**Budding yeast proteome in early S-phase, late S-phase and nocodazole mitotic arrest**

Wild-type Saccharomyces cerevisiae (W303) cultures were arrested in G1 with the mating pheromone alpha factor and then released into fresh glucose medium. Cells were harvested 30 and 40 minutes after release, as they moved through early and late S-phase, or after 90 minutes in nocodazole, a microtubule-depolymerizing drug that activates the spindle checkpoint and holds cells in metaphase. Whole-cell protein levels were compared across these three cell-cycle states.

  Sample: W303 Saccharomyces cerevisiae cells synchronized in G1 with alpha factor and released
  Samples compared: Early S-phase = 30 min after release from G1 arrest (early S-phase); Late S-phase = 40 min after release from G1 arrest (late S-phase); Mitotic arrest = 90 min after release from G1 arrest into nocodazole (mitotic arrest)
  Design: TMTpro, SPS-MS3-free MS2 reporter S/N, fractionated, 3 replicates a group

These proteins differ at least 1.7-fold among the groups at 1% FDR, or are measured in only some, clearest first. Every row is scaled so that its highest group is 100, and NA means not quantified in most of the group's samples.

gene name	Early S-phase	Late S-phase	Mitotic arrest
YLL056C	18	16	100
SWI5	23	28	100
SPO12	31	33	100
SML1	20	23	100
SNG1	35	35	100
YGR035C	43	43	100
VIK1	46	38	100
PHD1	100	90	43
YOX1	100	92	57
YBR071W	100	94	57
PLB1	56	65	100
FIN1	56	58	100
PDS1	58	69	100

Several of the proteins that peak under nocodazole arrest are G2/M products, including the transcription factor Swi5, Spo12, Fin1 and securin (Pds1), which is stabilised while the spindle checkpoint blocks anaphase. Yox1, a repressor expressed at the G1/S transition, instead peaks in early S-phase and declines by mitosis. The arrested cells differ from the S-phase samples in time since release and in drug exposure as well as in cell-cycle position.